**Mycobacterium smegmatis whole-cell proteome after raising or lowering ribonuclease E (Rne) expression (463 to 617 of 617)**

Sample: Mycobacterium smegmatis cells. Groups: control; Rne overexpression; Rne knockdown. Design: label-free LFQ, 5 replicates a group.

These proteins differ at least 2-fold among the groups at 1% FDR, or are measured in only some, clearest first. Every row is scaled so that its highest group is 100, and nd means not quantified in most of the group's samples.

| gene | protein id | name | control | Rne overexpression | Rne knockdown |
| --- | --- | --- | --- | --- | --- |
| MSMEG_3059 | A0QWT7 | Esterase | 100 | 65 | 50 |
| MSMEG_3216 | A0QX92 | Peroxiredoxin Q | 70 | 47 | 100 |
| MSMEG_5485 | A0R3I5 | Molybdopterin biosynthesis protein | 73 | 100 | 46 |
| MSMEG_3745 | A0QYQ6 | MutT/nudix family protein | 76 | 100 | 44 |
| pyrR | A0QWS0 | Bifunctional protein PyrR | 49 | 100 | 41 |
| MSMEG_6793 | A0R763 | Uncharacterized protein | 35 | 100 | nd |
| MSMEG_5292 | A0R300 | PASTA domain-containing protein | 100 | 43 | 67 |
| MSMEG_4827 | A0R1P5 | Aminoglycoside phosphotransferase | 100 | 46 | 78 |
| MSMEG_1833 | A0QTG5 | DUF3499 domain-containing protein | 77 | 100 | 42 |
| MSMEG_5001 | A0R263 | Pesticide degrading monooxygenase | 36 | 100 | nd |
| arcA | A0R3F0 | Arginine deiminase | 55 | 46 | 100 |
| MSMEG_1932 | A0QTR1 | MmpS3 protein | 70 | 100 | 41 |
| MSMEG_4569 | A0R100 | DUF403 domain-containing protein | 34 | 41 | 100 |
| MSMEG_6478 | A0R6A3 | Putative cytochrome P450 135B1 | 49 | 100 | 48 |
| gpgS | A0R2E6 | Glucosyl-3-phosphoglycerate synthase | 34 | nd | 100 |
| mmpS4 | Q2YHI9 | MmpS4 | 46 | 100 | 46 |
| MSMEG_5405 | A0R3A8 | Transcriptional regulator, ArsR family protein | 67 | 100 | 49 |
| MSMEG_2978 | A0QWK9 | ABC transporter ATP-binding protein | 39 | nd | 100 |
| MSMEG_5862 | A0R4K1 | Short chain dehydrogenase | 77 | 47 | 100 |
| dut | A0QW08 | Deoxyuridine 5'-triphosphate nucleotidohydrolase | 78 | 100 | 45 |
| MSMEG_1702 | A0QT40 | Amidohydrolase | 49 | 43 | 100 |
| MSMEG_4479 | A0R0R3 | Uncharacterized protein | 65 | 100 | 41 |
| MSMEG_5766 | A0R4A7 | DUF732 domain-containing protein | 39 | 100 | 77 |
| MSMEG_1758 | A0QT92 | Uncharacterized protein | 33 | 100 | nd |
| MSMEG_6630 | A0R6Q0 | Uncharacterized protein MSMEG_6630 | 100 | 80 | 45 |
| MSMEG_1891 | A0QTL9 | Putative SOS response-associated peptidase | 71 | 47 | 100 |
| MSMEG_4183 | A0QZX4 | Phosphoglycolate phosphatase, chromosomal | 45 | 58 | 100 |
| MSMEG_3766 | A0QYS2 | Uncharacterized protein | 100 | 96 | 26 |
| MSMEG_3674 | A0QYI9 | PASTA domain-containing protein | 100 | 80 | 46 |
| MSMEG_0645 | A0QQ67 | Putative beta-1,3-glucanase | 100 | 84 | 48 |
| MSMEG_0814 | A0QQN1 | Membrane protein | 100 | 79 | 40 |
| MSMEG_2269 | A0QUN3 | NHL repeat protein | 45 | 100 | nd |
| fbiD | A0QUZ4 | Phosphoenolpyruvate guanylyltransferase | 60 | 42 | 100 |
| dnaJ | A0QQD0 | Chaperone protein DnaJ | 46 | 73 | 100 |
| MSMEG_5010 | A0R273 | Smu12A | 69 | 100 | 39 |
| MSMEG_3359 | A0QXM8 | Cis-3-chloroacrylic acid dehalogenase, putative | 46 | nd | 100 |
| tatA | A0QZ40 | Sec-independent protein translocase protein TatA | 30 | 45 | 100 |
| MSMEG_3633 | A0QYE9 | Ferric cations import ATP-binding protein FbpC | 48 | 100 | 47 |
| grpE | A0QQC9 | Protein GrpE | 57 | 45 | 100 |
| MSMEG_4511 | A0R0U5 | Linear gramicidin synthetase subunit B | 100 | nd | 45 |
| MSMEG_1576 | A0QSR7 | Alpha/beta hydrolase fold | 48 | 67 | 100 |
| MSMEG_4034 | A0QZI2 | NAD dependent epimerase/dehydratase family protein | 100 | 87 | 44 |
| MSMEG_2661 | A0QVR0 | DUF306 domain-containing protein | 44 | 100 | 46 |
| MSMEG_0600 | A0QQ23 | Dehydrogenase | 78 | 100 | 48 |
| MSMEG_0334 | A0QPA9 | Acetyl-/propionyl-coenzyme A carboxylase alpha chain | 100 | nd | 40 |
| MSMEG_6644 | A0R6R4 | Malyl-CoA lyase | 43 | 36 | 100 |
| MSMEG_4187 | A0QZX8 | Cell envelope protein | 95 | 100 | 48 |
| MSMEG_5255 | A0R2W3 | Transmembrane protein | 51 | 38 | 100 |
| mmpl4a | A0QPF6 | Mmp14a protein | 61 | 100 | 44 |
| atzF | A0QUF4 | Allophanate hydrolase | 47 | 51 | 100 |
| MSMEG_6558 | A0R6I1 | Putative enoyl-CoA hydratase | 100 | 48 | 88 |
| MSMEG_6281 | A0R5R2 | N-acetylmuramoyl-L-alanine amidase | 100 | 84 | 45 |
| MSMEG_3270 | A0QXE3 | SN-glycerol-3-phosphate ABC transporter, ATP-binding protein | 100 | 48 | 96 |
| MSMEG_1253 | A0QRV6 | Uncharacterized protein | 39 | 100 | 58 |
| MSMEG_6450 | A0R675 | Uncharacterized protein | 40 | 100 | 41 |
| MSMEG_3094 | A0QWX1 | Oxidoreductase, zinc-binding dehydrogenase family protein | 100 | nd | 48 |
| MSMEG_3198 | A0QX74 | Hydrolase, NUDIX family protein | 88 | 47 | 100 |
| MSMEG_6425 | A0R650 | Rhodanese-like domain protein | 81 | 49 | 100 |
| MSMEG_6502 | A0R6C7 | EfeO-type cupredoxin-like domain-containing protein | 100 | 83 | 47 |
| thiS | A0QQK9 | Thiamine biosynthesis protein ThiS | 100 | 51 | 45 |
| MSMEG_6000 | A0R4Y8 | Short chain dehydrogenase | 57 | 100 | 31 |
| MSMEG_2901 | A0QWD2 | SnoaL-like domain-containing protein | 65 | 42 | 100 |
| MSMEG_1770 | A0QTA4 | CsbD-like domain-containing protein | 88 | 100 | 41 |
| rpmI | A0QYU7 | Large ribosomal subunit protein bL35 | 38 | 28 | 100 |
| MSMEG_3514 | A0QY30 | Uncharacterized protein | 74 | 100 | 44 |
| MSMEG_3580 | A0QY95 | Antigen 85-C | 100 | 81 | 49 |
| purS | A0R4H2 | Phosphoribosylformylglycinamidine synthase subunit PurS | 100 | 81 | 40 |
| MSMEG_0069 | A0QNJ9 | Translation initiation factor IF-2 protein | 100 | 80 | 27 |
| MSMEG_1067 | A0QRC5 | VOC domain-containing protein | nd | 100 | 37 |
| MSMEG_0941 | A0QR06 | AP endonuclease, family protein 2 | 68 | 47 | 100 |
| MSMEG_0207 | A0QNY3 | MarR-family protein transcriptional regulator | 82 | 100 | 45 |
| MSMEG_0964 | A0QR28 | Pyridoxamine 5-phosphate oxidase family protein | 100 | 66 | 48 |
| MSMEG_5996 | A0R4Y4 | Acetyl-CoA acetyltransferase | 100 | nd | 31 |
| MSMEG_3278 | A0QXF0 | DUF385 domain-containing protein | 67 | 100 | 43 |
| MSMEG_3602 | A0QYB7 | Ribose transport ATP-binding protein RbsA | 65 | 50 | 100 |
| dinB | A0QX48 | DNA polymerase IV | 47 | 65 | 100 |
| MSMEG_3478 | A0QXZ4 | Aminopyrimidine aminohydrolase | 68 | 48 | 100 |
| MSMEG_0222 | A0QNZ9 | Uncharacterized protein | 37 | 44 | 100 |
| MSMEG_5536 | A0R3N5 | Intracellular chorismate mutase | 73 | 100 | 46 |
| MSMEG_3045 | A0QWS3 | Integral membrane protein | 46 | 100 | 66 |
| MSMEG_1193 | A0QRP7 | TROVE domain protein | 46 | 72 | 100 |
| MSMEG_5272 | A0R2Y0 | Conserved exported protein | 45 | nd | 100 |
| MSMEG_6209 | A0R5J0 | Uncharacterized protein | 100 | 82 | 44 |
| MSMEG_6903 | A0R7G5 | Transcriptional regulator, PadR family protein | 62 | 100 | 45 |
| pth | A0R3D3 | Peptidyl-tRNA hydrolase | 89 | 100 | 37 |
| MSMEG_0976 | A0QR40 | Uncharacterized protein | 79 | 48 | 100 |
| MSMEG_1245 | A0QRU8 | Phosphoadenosine phosphosulfate reductase | 100 | 47 | nd |
| MSMEG_3347 | A0QXL6 | Nitrilase/cyanide hydratase and apolipoprotein N-acyltransferase | 95 | 100 | 46 |
| MSMEG_3149 | A0QX26 | UPF0353 protein MSMEG_3149 | 45 | nd | 100 |
| MSMEG_4486 | A0R0S0 | Transcriptional regulator, ArsR family protein | 45 | 100 | 45 |
| MSMEG_2397 | A0QUZ9 | Transcriptional regulatory protein, AsnC family protein | 72 | 100 | 47 |
| MSMEG_1544 | A0QSN8 | PduO protein | 100 | 46 | 80 |
| MSMEG_1155 | A0QRL1 | Carnitinyl-CoA dehydratase | 49 | nd | 100 |
| MSMEG_5310 | A0R318 | SAM-dependent methyltransferase | 100 | 78 | 46 |
| MSMEG_5291 | A0R2Z9 | Acyl-CoA synthase | 84 | 100 | 49 |
| MSMEG_5673 | A0R418 | Transcriptional regulator | 45 | 100 | nd |
| MSMEG_6423 | A0R648 | Glycerophosphoryl diester phosphodiesterase family protein | 73 | 43 | 100 |
| mmpL4b | A0QPF7 | Mmpl4b | 74 | 100 | 48 |
| MSMEG_0682 | A0QQA2 | Mycothiol-dependent maleylpyruvate isomerase metal-binding domain-containing protein | 50 | 46 | 100 |
| hisB | A0QX83 | Imidazoleglycerol-phosphate dehydratase | 48 | 69 | 100 |
| infA | A0QSL3 | Translation initiation factor IF-1 | 59 | 100 | 42 |
| MSMEG_2517 | A0QVB5 | Hydrolase, alpha/beta fold family protein, putative | 55 | 45 | 100 |
| MSMEG_0828 | A0QQP4 | Immunogenic protein MPT63 | 41 | 85 | 100 |
| MSMEG_0242 | A0QP19 | Haemophore haem-binding domain-containing protein | 44 | 100 | nd |
| eccB1 | A0QNJ0 | ESX-1 secretion system ATPase EccB1 | 57 | 48 | 100 |
| lprG | A0QWU8 | Lipoarabinomannan carrier protein LprG | 70 | 100 | 48 |
| MSMEG_3477 | A0QXZ3 | Possible inv protein | 100 | 49 | 82 |
| MSMEG_3244 | A0QXB8 | Uncharacterized protein | 100 | 47 | 51 |
| MSMEG_0878 | A0QQU3 | Transcriptional regulator | 76 | 100 | 46 |
| MSMEG_0867 | A0QQT1 | Hydrolase | 64 | 44 | 100 |
| MSMEG_5927 | A0R4R4 | Uncharacterized protein | 73 | 100 | 46 |
| MSMEG_3680 | A0QYJ5 | PASTA domain-containing protein | 100 | 44 | nd |
| MSMEG_1157 | A0QRL3 | Short chain dehydrogenase | 41 | 58 | 100 |
| MSMEG_6942 | A0R7J7 | Membrane protein OxaA | 55 | 47 | 100 |
| MSMEG_0882 | A0QQU7 | Uncharacterized protein | 100 | 74 | 49 |
| MSMEG_5242 | A0R2V0 | Diacylglycerol O-acyltransferase | 47 | 56 | 100 |
| MSMEG_6276 | A0R5Q7 | Mur ligase family protein | 39 | 43 | 100 |
| MSMEG_1480 | A0QSH4 | Putative S-adenosyl-L-methionine-dependent methyltransferase MSMEG_1480/MSMEI_1444 | 100 | nd | 48 |
| ruvC | A0QWH4 | Crossover junction endodeoxyribonuclease RuvC | 44 | 68 | 100 |
| MSMEG_1419 | A0QSB4 | Mitomycin antibiotics/polyketide fumonisin biosynthesis protein | nd | 100 | 47 |
| MSMEG_1060 | A0QRB8 | Putative Lsr2 protein | 52 | 100 | 46 |
| MSMEG_4088 | A0QZN2 | Transposase | 46 | 100 | nd |
| MSMEG_6665 | A0R6T5 | Integral membrane protein | 49 | 100 | nd |
| MSMEG_4360 | A0R0E8 | DUF4185 domain-containing protein | 59 | 100 | 43 |
| MSMEG_5660 | A0R405 | ABC transporter ATP-binding protein | 49 | 100 | 75 |
| mntH | A0R3T6 | Divalent metal cation transporter MntH | 47 | 55 | 100 |
| MSMEG_2538 | A0QVD7 | MarR-family protein transcriptional regulator | 47 | 52 | 100 |
| MSMEG_0989 | A0QR53 | Uncharacterized protein | 62 | 100 | nd |
| MSMEG_5693 | A0R438 | Transporter, major facilitator family protein | 59 | 47 | 100 |
| MSMEG_1742 | A0QT76 | Oxidoreductase | 100 | 52 | nd |
| MSMEG_1381 | A0QS79 | MmpS5 protein | 50 | 100 | 86 |
| MSMEG_5904 | A0R4P2 | Conserved domain protein | 100 | 70 | 50 |
| MSMEG_6693 | A0R6W3 | Glutamine synthetase III | nd | 57 | 100 |
| MSMEG_2268 | A0QUN2 | Rieske domain-containing protein | 69 | 100 | nd |
| MSMEG_2756 | A0QVZ9 | DUF7455 domain-containing protein | 100 | 82 | nd |
| esxA | A0QNJ6 | ESAT-6-like protein EsxA | 100 | 80 | nd |
| MSMEG_1410 | A0QSA5 | Carveol dehydrogenase | 82 | 100 | nd |
| MSMEG_5374 | A0R379 | Glutamate--ammonia ligase | nd | nd | 100 |
| MSMEG_5336 | A0R343 | Amidate substrates transporter protein | nd | 100 | nd |
| nirB | A0QPK2 | Nitrite reductase | nd | nd | 100 |
| MSMEG_2526 | A0QVC5 | Amine oxidase | nd | nd | 100 |
| MSMEG_5335 | A0R342 | Formamidase | nd | 100 | nd |
| MSMEG_6734 | A0R704 | Dibenzothiophene desulfurization enzyme A | nd | nd | 100 |
| MSMEG_0781 | A0QQJ8 | Amino acid permease | nd | nd | 100 |
| MSMEG_0432 | A0QPK7 | Uroporphyrinogen-III synthetase | nd | nd | 100 |
| MSMEG_5339 | A0R345 | Nitrile hydratase regulator1 | nd | 100 | nd |
| MSMEG_6816 | A0R783 | Molybdopterin oxidoreductase | nd | nd | 100 |
| MSMEG_3400 | A0QXR7 | Glutamyl-tRNA(Gln) amidotransferase subunit A | nd | nd | 100 |
| MSMEG_4736 | A0R1F7 | Polysaccharide pyruvyl transferase domain-containing protein | nd | nd | 100 |
| MSMEG_4962 | A0R226 | RemO protein | nd | nd | 100 |
| MSMEG_5765 | A0R4A6 | Group 1 truncated hemoglobin | nd | nd | 100 |
| glnT | A0R5P1 | Glutamine synthetase, type III | nd | nd | 100 |
| amiF | A0QXS0 | Formamidase | nd | nd | 100 |
| MSMEG_6261 | A0R5P2 | Glutamine amidotransferase, class II | nd | nd | 100 |
| MSMEG_5887 | A0R4M5 | Intersectin-EH binding protein Ibp1 | 100 | nd | nd |